**Plasma diacylglycerols in rats fed sugar or artificial-sweetener diets, with and without antibiotics**

Rats were fed a normal diet or a diet rich in glucose, fructose, aspartame or acesulfame potassium for three weeks, and plasma was collected by cardiac puncture. In matching groups, bacitracin and streptomycin were added to the drinking water for the last 10 days to deplete the gut microbiota. Diacylglycerols are intermediates in the synthesis and breakdown of triglycerides and phospholipids. Fructose is metabolised mainly in the liver, where it readily feeds de novo fat synthesis.

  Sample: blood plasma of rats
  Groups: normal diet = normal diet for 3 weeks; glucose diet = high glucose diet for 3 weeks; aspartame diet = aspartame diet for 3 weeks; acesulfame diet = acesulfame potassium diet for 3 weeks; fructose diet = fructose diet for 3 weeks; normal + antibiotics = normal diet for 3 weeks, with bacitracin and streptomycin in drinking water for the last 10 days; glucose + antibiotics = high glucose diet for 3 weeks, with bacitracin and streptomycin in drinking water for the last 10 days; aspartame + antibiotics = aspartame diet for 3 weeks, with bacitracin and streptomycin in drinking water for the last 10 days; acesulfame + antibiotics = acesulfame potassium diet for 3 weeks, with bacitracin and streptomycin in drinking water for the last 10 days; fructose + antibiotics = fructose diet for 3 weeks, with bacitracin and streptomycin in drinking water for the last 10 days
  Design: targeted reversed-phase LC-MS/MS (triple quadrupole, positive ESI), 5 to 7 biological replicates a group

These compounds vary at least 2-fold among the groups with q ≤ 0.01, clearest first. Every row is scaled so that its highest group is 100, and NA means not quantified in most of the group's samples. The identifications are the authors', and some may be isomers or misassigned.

compound,normal diet,glucose diet,aspartame diet,acesulfame diet,fructose diet,normal + antibiotics,glucose + antibiotics,aspartame + antibiotics,acesulfame + antibiotics,fructose + antibiotics
DG 18:1_18:1,34,30,28,20,100,16,23,26,20,57
DG 16:0_18:1,50,37,39,24,100,21,29,38,24,71
DG 16:0_16:0,73,51,61,30,100,30,37,45,26,59
DG 18:0_18:1,80,65,69,43,100,51,50,56,39,87
DG 16:0_18:2,84,59,64,37,100,39,48,61,40,68
DG 18:0_18:2,88,73,75,44,100,44,53,63,41,76

Every diacylglycerol species that varied was highest in the fructose-diet group, and the oleate-rich species 18:1_18:1 and 16:0_18:1 varied most across diets. The acesulfame potassium group sat below the normal diet for every species. The study describes the two fructose groups separately from the others, so a difference between animal cohorts cannot be fully excluded.